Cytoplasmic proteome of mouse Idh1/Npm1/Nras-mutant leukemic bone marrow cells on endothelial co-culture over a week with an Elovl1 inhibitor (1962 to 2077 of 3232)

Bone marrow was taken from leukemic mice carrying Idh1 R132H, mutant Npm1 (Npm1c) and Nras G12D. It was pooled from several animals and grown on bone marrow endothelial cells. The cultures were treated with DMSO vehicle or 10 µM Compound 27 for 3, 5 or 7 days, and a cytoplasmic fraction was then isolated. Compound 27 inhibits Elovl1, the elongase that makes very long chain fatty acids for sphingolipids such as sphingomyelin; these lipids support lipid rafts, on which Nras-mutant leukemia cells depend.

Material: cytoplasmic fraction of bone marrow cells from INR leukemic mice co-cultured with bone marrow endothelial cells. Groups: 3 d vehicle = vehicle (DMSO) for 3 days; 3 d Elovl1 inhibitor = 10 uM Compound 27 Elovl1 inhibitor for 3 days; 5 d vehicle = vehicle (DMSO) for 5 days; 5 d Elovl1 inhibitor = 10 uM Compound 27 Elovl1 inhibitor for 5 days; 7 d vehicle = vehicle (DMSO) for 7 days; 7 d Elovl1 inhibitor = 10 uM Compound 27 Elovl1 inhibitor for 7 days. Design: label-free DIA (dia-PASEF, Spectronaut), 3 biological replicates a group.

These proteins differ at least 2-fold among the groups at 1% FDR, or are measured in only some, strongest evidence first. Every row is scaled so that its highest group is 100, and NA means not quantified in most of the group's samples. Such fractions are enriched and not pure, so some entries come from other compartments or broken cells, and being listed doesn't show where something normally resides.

Gene name	Protein id	Description	3 d vehicle	3 d Elovl1 inhibitor	5 d vehicle	5 d Elovl1 inhibitor	7 d vehicle	7 d Elovl1 inhibitor
Samd9l	Q69Z37	Sterile alpha motif domain-containing protein 9-like	30	39	48	73	74	100
Nrp1	P97333	Neuropilin-1	41	41	40	81	48	100
Sirt1	Q923E4	NAD-dependent protein deacetylase sirtuin-1	100	92	67	57	49	46
Prkcd	P28867	Protein kinase C delta type	49	56	74	90	100	99
Dsn1	Q9CYC5	Kinetochore-associated protein DSN1 homolog	100	88	69	53	44	33
Socs3	O35718	Suppressor of cytokine signaling 3	30	36	62	97	100	96
Entpd1	P55772	Ectonucleoside triphosphate diphosphohydrolase 1	38	69	40	85	43	100
Rnf10	Q3UIW5	E3 ubiquitin-protein ligase RNF10	100	72	83	60	60	44
Mad1l1	Q9WTX8	Mitotic spindle assembly checkpoint protein MAD1	100	96	67	64	48	46
Prtn3	Q61096	Myeloblastin	28	36	59	65	100	50
Adam9	Q61072	Disintegrin and metalloproteinase domain-containing protein 9	34	45	43	64	66	100
Jcad	Q5DTX6	Junctional cadherin 5-associated protein	75	100	55	93	39	69
Trrap	Q80YV3	Transformation/transcription domain-associated protein	100	94	87	58	66	48
Necap2	Q9D1J1	Adaptin ear-binding coat-associated protein 2	56	49	66	81	74	100
Snx24	Q9CRB0	Sorting nexin-24	47	53	59	99	76	100
Zbtb1	Q91VL9	Zinc finger and BTB domain-containing protein 1	100	85	37	49	37	37
Ddx50	Q99MJ9	ATP-dependent RNA helicase DDX50	100	77	54	34	53	35
Naxe	Q8K4Z3	NAD(P)H-hydrate epimerase	58	48	80	78	100	96
Tapbp	Q9R233	Tapasin	22	48	28	38	34	100
Nsun5	Q8K4F6	28S rRNA (cytosine-C(5))-methyltransferase	100	87	96	48	76	40
Trub1	Q8C0D0	Pseudouridylate synthase TRUB1	100	99	68	55	49	42
Cebpz	P53569	CCAAT/enhancer-binding protein zeta	66	100	55	47	41	35
Foxk1	P42128	Forkhead box protein K1	100	63	71	47	53	38
Cdh5	P55284	Cadherin-5	34	85	41	100	31	92
Ss18	Q62280	Protein SSXT	100	77	58	36	30	33
Spry4	Q9WTP2	Protein sprouty homolog 4	100	80	43	30	30	NA
Dcaf12	Q8BGZ3	DDB1- and CUL4-associated factor 12	100	90	54	57	59	39
Pilrb	Q2YFS2	Paired immunoglobulin-like type 2 receptor beta	NA	34	66	76	45	100
Srrt	Q99MR6	Serrate RNA effector molecule homolog	98	100	88	75	71	48
Xrcc5	P27641	X-ray repair cross-complementing protein 5	71	100	39	87	33	53
Cdc20	Q9JJ66	Cell division cycle protein 20 homolog	100	88	52	45	34	NA
Fcgr3	P08508	Low affinity immunoglobulin gamma Fc region receptor III	28	30	40	75	79	100
Sipa1l3	G3X9J0	Signal-induced proliferation-associated 1-like protein 3	46	48	53	64	63	100
Taf10	Q8K0H5	Transcription initiation factor TFIID subunit 10	100	76	69	56	51	43
Lamc1	P02468	Laminin subunit gamma-1	37	64	47	100	33	84
Cul7	Q8VE73	Cullin-7	100	93	56	75	43	54
Sap30	O88574	Histone deacetylase complex subunit SAP30	100	78	65	46	43	41
Gaa	P70699	Lysosomal alpha-glucosidase	42	72	61	100	77	99
Stil	Q60988	SCL-interrupting locus protein homolog	100	99	66	57	31	NA
Klc4	Q9DBS5	Kinesin light chain 4	57	49	79	69	100	82
Ncs1	Q8BNY6	Neuronal calcium sensor 1	100	96	68	51	50	44
Phf8	Q80TJ7	Histone lysine demethylase PHF8	100	79	81	52	63	40
Pwwp3a	Q6DID5	PWWP domain-containing DNA repair factor 3A	100	92	36	42	34	70
Apba1	B2RUJ5	Amyloid-beta A4 precursor protein-binding family A member 1	34	26	56	38	76	100
Fkbp10	Q61576	Peptidyl-prolyl cis-trans isomerase FKBP10	58	76	59	100	43	93
Ddx41	Q91VN6	Probable ATP-dependent RNA helicase DDX41	100	95	83	65	62	49
Flrt2	Q8BLU0	Leucine-rich repeat transmembrane protein FLRT2	21	52	32	100	59	73
Ppp4r3b	Q922R5	Serine/threonine-protein phosphatase 4 regulatory subunit 3B	100	84	72	62	60	46
Rgcc	Q9DBX1	Regulator of cell cycle RGCC	100	68	69	67	86	29
Bax	Q07813	Apoptosis regulator BAX	53	48	88	78	92	100
Qtrt2	B8ZXI1	Queuine tRNA-ribosyltransferase accessory subunit 2	100	88	80	74	65	50
Dars2	Q8BIP0	Aspartate--tRNA ligase, mitochondrial	63	70	100	82	36	44
Hbb-b1	P02088	Hemoglobin subunit beta-1	65	100	37	45	21	47
Neo1	P97798	Neogenin	38	83	41	91	42	100
Echs1	Q8BH95	Enoyl-CoA hydratase, mitochondrial	51	57	100	39	31	33
H1-0	P10922	Histone H1.0	45	60	39	47	37	100
Arhgap45	Q3TBD2	Rho GTPase-activating protein 45	56	50	65	75	100	81
Etnk1	Q9D4V0	Ethanolamine kinase 1	84	100	64	61	49	45
Seh1l	Q8R2U0	Nucleoporin SEH1	94	100	70	73	72	44
Itga3	Q62470	Integrin alpha-3	58	100	31	96	39	82
Recql4	Q75NR7	ATP-dependent DNA helicase Q4	100	95	71	49	54	38
Hook1	Q8BIL5	Protein Hook homolog 1	100	97	93	63	65	41
Atp5me	Q06185	ATP synthase F(0) complex subunit e, mitochondrial	22	54	23	35	15	100
Taf1	Q80UV9	Transcription initiation factor TFIID subunit 1	100	91	67	60	49	42
Sts	P50427	Steryl-sulfatase	29	31	30	50	46	100
Il1r2	P27931	Interleukin-1 receptor type 2	38	47	91	62	100	50
Orc5	Q9WUV0	Origin recognition complex subunit 5	93	100	92	54	54	39
Nedd1	P33215	Protein NEDD1	93	78	100	70	89	50
Nol8	Q3UHX0	Nucleolar protein 8	67	100	43	36	34	48
Dync1i2	O88487	Cytoplasmic dynein 1 intermediate chain 2	48	47	56	77	80	100
Brpf3	B2KF05	Bromodomain and PHD finger-containing protein 3	100	77	54	64	37	34
Dtd1	Q9DD18	D-aminoacyl-tRNA deacylase 1	100	87	95	62	81	47
Usp28	Q5I043	Ubiquitin carboxyl-terminal hydrolase 28	100	83	67	57	56	38
Arhgap19	Q8BRH3	Rho GTPase-activating protein 19	100	71	57	44	30	NA
Eif4ebp1	Q60876	Eukaryotic translation initiation factor 4E-binding protein 1	52	37	100	45	82	59
Dnph1	Q80VJ3	5-hydroxymethyl-dUMP N-hydrolase	100	86	88	66	75	45
Fpgt	G5E8F4	Fucose-1-phosphate guanylyltransferase	51	47	74	70	90	100
Scd2	P13011	Stearoyl-CoA desaturase 2	43	100	30	62	35	55
Wdr73	Q9CWR1	Integrator complex assembly factor WDR73	100	90	87	67	70	49
Proser1	Q5PRE5	Proline and serine-rich protein 1	100	78	80	50	60	40
Abhd12	Q99LR1	Lysophosphatidylserine lipase ABHD12	26	51	26	44	33	100
Lsm8	Q6ZWM4	U6 snRNA-associated Sm-like protein LSm8	100	100	67	50	74	39
Kbtbd4	Q8R179	Kelch repeat and BTB domain-containing protein 4	100	89	89	64	75	47
Pag1	Q3U1F9	Phosphoprotein associated with glycosphingolipid-enriched microdomains 1	52	47	82	83	100	91
Tspan15	F7BWT7	Tetraspanin-15	26	45	56	90	48	100
Tst	P52196	Thiosulfate sulfurtransferase	52	54	100	36	46	46
Cxxc1	Q9CWW7	CXXC-type zinc finger protein 1	100	93	74	53	58	43
Nectin2	P32507	Nectin-2	34	67	61	96	77	100
Dync1li2	Q6PDL0	Cytoplasmic dynein 1 light intermediate chain 2	43	53	53	84	73	100
Mknk1	O08605	MAP kinase-interacting serine/threonine-protein kinase 1	47	52	52	88	83	100
Tcn2	O88968	Transcobalamin-2	40	54	88	100	93	61
Cdkn1b	P46414	Cyclin-dependent kinase inhibitor 1B	52	44	91	73	100	77
Ppp1r35	Q9D8C8	Protein phosphatase 1 regulatory subunit 35	100	85	74	68	50	42
Api5	O35841	Apoptosis inhibitor 5	100	75	84	53	67	47
Slc22a4	Q9Z306	Solute carrier family 22 member 4	33	NA	91	47	100	81
Gatad2a	Q8CHY6	Transcriptional repressor p66 alpha	88	100	52	54	37	59
Sgo2a	Q7TSY8	Shugoshin 2A	100	76	44	25	39	NA
App	P12023	Amyloid-beta precursor protein	37	60	64	100	78	84
Tsen2	Q6P7W5	tRNA-splicing endonuclease subunit Sen2	100	87	79	58	56	44
Acacb	E9Q4Z2	Acetyl-CoA carboxylase 2	63	48	70	72	100	96
Pik3r6	Q3U6Q4	Phosphoinositide 3-kinase regulatory subunit 6	54	50	59	87	77	100
Tspan7	Q62283	Tetraspanin-7	71	88	35	41	24	100
Gnl2	Q99LH1	Nucleolar GTP-binding protein 2	100	83	69	55	63	45
Cyp51a1	Q8K0C4	Lanosterol 14-alpha demethylase	45	100	34	57	29	40
Cep78	Q6IRU7	Centrosomal protein of 78 kDa	100	89	49	68	43	44
Clip2	Q9Z0H8	CAP-Gly domain-containing linker protein 2	52	50	60	74	86	100
Birc3	O08863	Baculoviral IAP repeat-containing protein 3	34	33	45	54	65	100
Cdc6	O89033	Cell division control protein 6 homolog	100	82	35	51	NA	NA
Tbck	Q8BM85	TBC domain-containing protein kinase-like protein	56	49	72	74	100	82
Agbl5	Q09M02	Cytosolic carboxypeptidase-like protein 5	97	79	100	25	97	NA
Itch	Q8C863	E3 ubiquitin-protein ligase Itchy	100	72	80	58	76	49
Tulp4	Q9JIL5	Tubby-related protein 4	36	39	47	85	61	100
Polk	Q9QUG2	DNA polymerase kappa	100	83	93	50	66	47
Slc25a20	Q9Z2Z6	Mitochondrial carnitine/acylcarnitine carrier protein	25	48	31	41	23	100
Kank3	Q9Z1P7	KN motif and ankyrin repeat domain-containing protein 3	91	100	44	71	30	50
Hspa5	P20029	Endoplasmic reticulum chaperone BiP	39	67	55	86	53	100